== Proteins in sheared surface pilus fractions of Synechocystis sp. PCC 6803 wild type and minor pilin deletion mutants (1 to 241 of 483) ==

Synechocystis sp. PCC 6803 uses type IV pili both to glide towards light and to take up DNA. Minor pilins are thought to prime the assembly of these filaments: PilA5–PilA8 are linked to competence pili, PilA9–PilA12 to the longer pili used for motility, and the PilX paralogs cap the filament tip. Wild-type cells of the motile PCC-M substrain and minor pilin deletion mutants were grown on glucose agar plates. Their surface pili were sheared off by vortexing and precipitated with ammonium sulfate.

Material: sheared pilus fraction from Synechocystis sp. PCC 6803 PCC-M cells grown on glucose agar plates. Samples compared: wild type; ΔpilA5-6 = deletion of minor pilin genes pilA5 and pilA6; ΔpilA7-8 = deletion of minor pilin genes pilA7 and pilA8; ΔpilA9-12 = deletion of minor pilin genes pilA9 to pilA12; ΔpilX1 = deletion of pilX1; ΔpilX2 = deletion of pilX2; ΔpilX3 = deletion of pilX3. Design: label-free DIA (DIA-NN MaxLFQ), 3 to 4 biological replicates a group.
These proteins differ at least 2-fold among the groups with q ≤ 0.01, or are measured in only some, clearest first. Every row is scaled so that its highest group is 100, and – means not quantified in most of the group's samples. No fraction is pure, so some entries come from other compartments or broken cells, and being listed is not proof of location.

Id	Protein	wild type	ΔpilA5-6	ΔpilA7-8	ΔpilA9-12	ΔpilX1	ΔpilX2	ΔpilX3
slr2017	Slr2017 protein	23	48	100	–	10	<1	31
slr2018	Slr2018 protein	36	68	100	–	26	<1	56
slr1667	Slr1667 protein	74	24	100	2	7	<1	37
slr1704	Slr1704 protein	6	100	4	4	17	2	17
slr2016	Slr2016 protein	26	100	22	–	18	1	40
slr2015	Slr2015 protein	32	100	20	–	17	1	41
sll1380	Sll1380 protein	9	26	100	36	10	3	25
sll1086	Sll1086 protein	17	42	100	88	16	4	60
sll1283		15	100	7	8	29	7	22
slr0319		11	30	100	62	13	5	35
slr1247		33	100	22	26	45	5	88
sll0680		30	100	56	38	34	5	60
slr1403	Slr1403 protein	29	100	32	74	42	7	91
sll1940	Sll1940 protein	13	60	100	48	23	5	47
kdpB	Potassium-transporting ATPase ATP-binding subunit	33	26	100	66	46	15	44
slr0534		16	5	100	–	17	61	10
slr1924	D-alanyl-D-alanine carboxypeptidase	14	41	100	51	15	7	35
slr1127	Slr1127 protein	17	50	100	53	12	3	40
chr1_265240		12	29	100	52	16	6	46
sll0656		28	100	58	89	33	8	71
sll0222		11	26	100	82	17	6	49
sll1378	Sll1378 protein	15	47	100	42	22	7	42
cmpA	Bicarbonate-binding protein CmpA	42	34	11	13	33	6	100
slr1772	Slr1772 protein	14	25	100	62	13	7	34
slr1232	Slr1232 protein	14	31	100	56	11	4	41
slr0708	Slr0708 protein	15	41	100	39	15	6	36
slr1407	Slr1407 protein	16	26	100	63	12	8	41
sll0224	Sll0224 protein	21	71	100	71	24	9	54
slr0841	Slr0841 protein	23	37	100	49	14	5	35
sll7066	CRISPR type III-associated protein domain-containing protein	71	79	100	14	61	9	59
slr2004	Slr2004 protein	13	19	100	41	12	8	28
sll0756	Sll0756 protein	23	36	100	50	17	5	49
slr7094	Slr7094 protein	70	100	38	25	84	14	76
kdpA	Potassium-transporting ATPase potassium-binding subunit	27	26	100	55	42	14	38
slr0378	7-beta-(4-carbaxybutanamido)cephalosporanic acid acylase	20	52	100	54	23	9	45
slr1668	Slr1668 protein	24	36	100	52	18	7	68
slr1773	Slr1773 protein	10	54	100	53	17	8	38
slr0646		31	100	92	38	37	9	57
sll1089	Sll1089 protein	20	30	100	43	16	7	45
sll0314	Sll0314 protein	17	56	100	78	22	9	44
slr0867	Slr0867 protein	10	27	100	44	16	7	40
sll1785	Sll1785 protein	22	30	100	65	17	8	61
sll0064	Sll0064 protein	21	35	100	52	22	5	57
chr1_107368		15	32	100	62	20	10	53
sll0654	Alkaline phosphatase	33	100	50	81	33	8	73
sll1491	Uncharacterized WD repeat-containing protein sll1491	20	25	100	65	16	8	23
slr0226	Slr0226 protein	100	47	24	15	–	68	43
slr1946	Slr1946 protein	20	36	100	66	24	9	49
sll1886	Sll1886 protein	22	34	100	53	17	9	59
sll1570	Sll1570 protein	15	44	100	69	16	9	36
slr1764	Uncharacterized protein slr1764	100	58	39	12	76	21	70
slr1753	Slr1753 protein	17	24	100	73	13	9	39
slr0051		16	26	100	65	11	8	41
chr1_236975		25	72	81	100	22	9	58
slr1968	Slr1968 protein	22	34	100	49	26	9	47
slr1944	Slr1944 protein	19	26	100	53	17	8	44
chr1_264450		18	100	73	36	29	7	66
sll0470	Sll0470 protein	13	39	100	48	11	5	23
sll1762	Sll1762 protein	21	100	41	30	29	8	45
sll0499	Sll0499 protein	23	36	100	55	25	10	53
sll0293	Sll0293 protein	15	33	100	60	17	7	45
slr0439	Slr0439 protein	19	25	100	89	16	18	24
slr1409	WD repeat-containing protein slr1409	19	30	100	60	19	8	59
htrA	Putative serine protease HtrA	69	69	74	73	100	11	47
isiA	Iron stress-induced chlorophyll-binding protein	55	18	98	91	58	100	27
slr1263	Slr1263 protein	23	77	100	44	33	13	23
sll1306	Sll1306 protein	23	100	70	41	36	10	70
slr0518		13	33	88	100	13	6	35
sll1892	Sll1892 protein	19	27	100	92	15	10	50
chr1_66366		32	28	100	58	43	15	48
slr1266	Slr1266 protein	27	55	100	72	21	8	56
slr1929	Slr1929 protein	43	–	86	46	16	100	10
slr0582	Slr0582 protein	8	28	72	100	21	14	88
sll1532	Sll1532 protein	19	34	100	60	20	9	62
slr1410	Uncharacterized WD repeat-containing protein slr1410	19	30	100	61	20	9	59
sll1424	Sll1424 protein	25	30	100	50	30	16	42
slr2000	Slr2000 protein	21	57	100	67	24	9	45
slr0751	TPR repeat-containing protein slr0751	22	78	100	44	31	6	88
slr2048	Slr2048 protein	24	70	100	48	45	11	77
sll0638	Sll0638 protein	25	29	100	49	27	10	78
sll0630	Sll0630 protein	16	45	100	75	34	10	59
slr0197	phospholipase D	37	39	100	41	31	13	38
sll0997	Probable thylakoid lumen protein sll0997	13	29	100	65	16	10	45
slr1196	Slr1196 protein	23	100	30	26	36	15	37
slr1160	Slr1160 protein	29	100	81	47	28	9	56
psysx_440		16	36	100	55	16	8	37
slr1535	Slr1535 protein	100	86	40	29	78	74	83
slr0013	Slr0013 protein	24	44	100	53	22	11	53
slr5111	Uncharacterized protein	39	69	100	48	33	7	67
sll7062	CRISPR system ring nuclease SSO1393-like domain-containing protein	69	75	100	35	61	28	70
slr1150	Slr1150 protein	23	48	100	78	21	9	49
sll1241	Sll1241 protein	22	100	50	16	42	14	34
slr0356	Slr0356 protein	26	42	100	77	22	10	70
slr2005	Slr2005 protein	21	28	100	46	22	10	56
slr0878	Slr0878 protein	14	45	100	43	24	12	41
sll1358	Sll1358 protein	25	100	100	61	35	14	68
sll1315	Sll1315 protein	20	34	100	56	22	10	46
sll0183	Sll0183 protein	19	41	100	73	14	10	38
sll6055	Sll6055 protein	64	52	23	29	100	23	38
slr1681	Slr1681 protein	26	26	100	54	18	12	54
sll0022	Sll0022 protein	34	100	12	48	31	72	39
sll1667		22	72	100	75	33	11	61
sll0595	Sll0595 protein	19	29	81	100	22	9	72
sll0588	Sll0588 protein	15	32	100	58	12	7	47
slr1506	Slr1506 protein	27	100	54	48	31	14	46
chr1_155520		26	100	55	32	39	12	41
sll0721	Leukotoxin LtA	45	95	18	46	50	16	100
sll0227	Probable peptidyl-prolyl cis-trans isomerase sll0227	22	57	100	86	34	11	75
slr1751		22	42	100	48	25	12	42
ssr3402	Uncharacterized protein ssr3402	20	39	100	76	23	10	63
sll1837	Sll1837 protein	33	32	100	92	22	12	75
sll1483	Protein sll1483	28	46	100	57	24	11	55
sll1104		24	44	100	74	24	12	51
slr0250	Slr0250 protein	25	100	66	32	35	12	44
slr2144	Slr2144 protein	28	73	100	41	37	10	68
slr0572	Slr0572 protein	21	51	100	89	24	11	74
sll0837	Sll0837 protein	40	97	100	45	44	15	73
sll0394	Sll0394 protein	30	35	100	89	24	13	68
slr1940	Slr1940 protein	26	40	100	64	26	13	60
pstB3	Phosphate import ATP-binding protein PstB 3	79	68	42	63	86	23	100
sll0173	Virginiamycin B lyase	17	52	100	71	32	12	68
slr1930	Slr1930 protein	14	100	–	27	12	12	23
chr1_157119		22	66	100	61	27	15	53
sll0623	Sll0623 protein	24	58	100	73	32	12	59
sll1515	Sll1515 protein	42	100	31	51	39	16	30
slr1512	Slr1512 protein	97	20	24	26	100	88	98
slr1236	Slr1236 protein	36	44	100	97	25	16	76
sll1695		12	100	11	19	16	32	36
sll1239	Sll1239 protein	55	100	74	51	71	19	83
slr0333	Slr0333 protein	18	46	84	100	25	14	74
slr0581	Slr0581 protein	24	40	61	100	21	10	57
futA2	Iron uptake protein A2	29	43	87	100	24	14	58
sll6053	Sll6053 protein	80	65	33	41	100	19	38
slr1406	Slr1406 protein	23	100	66	36	38	14	77
slr0431	Slr0431 protein	29	100	28	30	36	15	46
petJ	Cytochrome c6	36	36	40	51	52	15	100
sll1552	Sll1552 protein	95	90	29	48	100	32	93
sll1182		17	38	94	94	26	12	100
sll0723	Sll0723 protein	41	100	48	68	42	18	95
slr6012	Slr6012 protein	88	75	100	35	75	39	79
slr0408	Slr0408 protein	27	100	96	98	33	20	72
phaP	Phasin PhaP	74	55	24	47	93	90	100
cpcL	Photosystem I-associated linker protein CpcL	26	31	63	100	41	48	27
slr0280	Slr0280 protein	29	58	100	50	33	15	52
slr1608	Uncharacterized protein slr1608	31	93	100	63	52	17	59
chr1_162383		56	71	84	96	28	96	100
sll7090	Uncharacterized protein	95	98	100	50	85	38	94
sll0738		21	50	100	85	24	17	55
slr0769	Slr0769 protein	19	100	28	39	44	26	46
slr1895	Slr1895 protein	30	78	100	81	51	21	66
sll0839	Sll0839 protein	33	65	100	61	36	22	57
ssl1792	Ssl1792 protein	21	30	100	62	26	11	47
sll1618	Sll1618 protein	24	43	100	67	20	14	64
sll7065	CRISPR type III-associated protein domain-containing protein	92	80	100	–	63	26	63
slr0753	Uncharacterized transporter slr0753	30	100	17	29	68	19	46
sll0645	Sll0645 protein	33	28	100	62	28	15	91
slr2101	Slr2101 protein	15	27	64	100	17	14	56
slr5126	Uncharacterized protein	29	49	100	74	31	15	93
slr8030	Slr8030 protein	65	44	68	23	55	17	100
slr0514	Slr0514 protein	25	49	100	61	30	14	32
sphX	Protein SphX	75	100	60	55	91	25	97
kdpD	Putative sensor protein KdpD	47	33	100	71	55	25	55
sll1891	Sll1891 protein	34	55	100	74	19	10	40
slr1087	Slr1087 protein	20	37	100	73	24	20	43
sll0319	Sll0319 protein	25	100	67	51	35	18	53
sll1009		20	53	42	100	32	23	47
sll1298	Putative carboxymethylenebutenolidase	25	41	100	71	28	18	71
pyk2	Pyruvate kinase 2	61	100	37	43	47	56	40
sll0471	Sll0471 protein	27	100	29	30	41	23	38
sll0858	Sll0858 protein	31	100	79	55	47	14	92
slr1331		32	100	33	18	40	24	51
slr0380	Slr0380 protein	33	19	100	41	29	19	98
sll1694		29	100	17	34	24	63	43
slr0699	Slr0699 protein	30	48	98	90	25	15	100
sll0172	Sll0172 protein	18	52	77	100	28	17	60
sll1528	Sll1528 protein	80	86	64	80	99	100	33
pstB1	Phosphate import ATP-binding protein PstB 1	80	83	72	68	100	37	88
slr0891		31	100	87	52	44	22	62
slr0191		38	100	70	42	47	20	60
psysa_6401		85	100	100	47	83	37	93
slr0937	Slr0937 protein	100	22	59	47	55	85	46
slr1869	Slr1869 protein	23	45	100	39	17	11	59
slr1173	Slr1173 protein	30	62	100	58	33	22	47
slr1272	Slr1272 protein	35	100	46	81	40	45	44
sll0540	Sll0540 protein	57	100	53	42	58	25	52
sll7087	CRISPR type III-associated protein domain-containing protein	88	100	88	41	70	33	82
slr1485	Slr1485 protein	35	40	97	100	28	17	56
sll1404	Putative biopolymer transport protein ExbB-like 3	68	28	75	47	52	100	31
slr1928	Slr1928 protein	23	–	34	100	24	68	39
slr1177	Slr1177 protein	22	38	100	72	31	25	63
slr0364	Slr0364 protein	24	56	100	42	24	18	51
sll7089	CRISPR-associated RAMP Cmr3	73	84	100	44	78	35	82
slr7099	Uncharacterized protein	30	100	29	–	70	13	47
sll1507	Sll1507 protein	27	100	84	69	34	21	60
slr1761		24	45	100	61	30	15	72
pstB2	Phosphate import ATP-binding protein PstB 2	84	81	71	64	100	35	85
slr1847	Nucleoid-associated protein slr1847	77	100	80	49	63	33	63
sll0167	Sll0167 protein	87	49	86	100	23	17	50
sll1735	Uncharacterized protein sll1735	42	100	31	23	55	22	81
sll1530	Sll1530 protein	74	52	40	45	60	72	100
slr0168	Slr0168 protein	24	100	46	81	31	31	53
slr1908	Slr1908 protein	23	100	54	62	49	39	56
sll1247	Uncharacterized protein sll1247	54	35	43	60	53	100	44
slr0272	Uncharacterized protein slr0272	27	46	100	94	31	19	52
sll5046	Sulfotransferase	39	100	70	–	26	–	26
slr0306	Slr0306 protein	–	100	96	67	31	16	61
slr1431	Slr1431 protein	25	100	32	43	32	45	32
slr2032		44	77	39	100	59	45	48
nrtC	Nitrate import ATP-binding protein NrtC	100	38	80	49	66	76	60
sll1924	Sll1924 protein	73	100	84	–	89	19	74
slr1227		25	100	28	37	35	27	47
chr1_286222		100	45	52	40	67	64	82
slr1277		36	100	72	62	44	34	48
slr6013	Slr6013 protein	77	76	100	32	79	37	80
sll0174	Sll0174 protein	44	100	97	82	50	25	82
sll7067	Cas10/Cmr2 second palm domain-containing protein	35	88	100	–	56	14	64
mnmE	tRNA modification GTPase MnmE	75	70	64	25	64	39	100
slr1661	Slr1661 protein	24	100	42	47	36	27	37
slr0447		55	82	100	43	38	24	79
nrdR	Transcriptional repressor NrdR	31	57	80	100	46	48	53
feoB	Fe(2+) transporter FeoB	87	35	83	47	58	100	47
slr1744		38	100	38	37	40	26	52
sbpA	Sulfate-binding protein	49	100	45	41	47	18	61
slr0257		30	46	100	58	38	24	45
slr1270	Slr1270 protein	29	100	33	38	36	29	42
chr1_123830		75	69	100	54	34	18	71
slr1788	Slr1788 protein	100	65	70	41	88	42	81
cpcC2	Phycobilisome 32.1 kDa linker polypeptide, phycocyanin-associated, rod 2	61	41	74	100	61	90	40
sll1878	ABC transporter	81	33	100	59	58	80	39
slr1249		42	30	12	24	100	21	72
isiB	Flavodoxin	32	19	54	35	64	49	100
sll1268	Sll1268 protein	98	37	35	39	56	100	–
slr2071	Slr2071 protein	35	68	69	100	29	18	81
sll0426	Sll0426 protein	71	65	100	62	27	13	77
slr5005	Slr5005 protein	35	100	61	91	42	30	69
slr1318		69	31	100	56	48	80	42
sll1550	Sll1550 protein	29	51	98	100	73	84	52
sll0443	Sll0443 protein	60	78	100	55	61	32	70
sll0685	Sll0685 protein	82	63	95	39	45	16	100
slr2046	Fat protein	43	100	33	52	31	20	59
sll0094	histidine kinase	65	57	37	64	62	100	56

The PilA9–PilA12 pilins (slr2015–slr2018) were not detected in the ΔpilA9-12 strain and were nearly absent from ΔpilX2, which fits a role for PilX2 in assembling motility pili. Slr1667, a cAMP-regulated protein, was also lowest in these two strains. The sheared fraction is crude and also contains intracellular proteins, probably released by cell lysis, so not every protein listed is part of the pilus.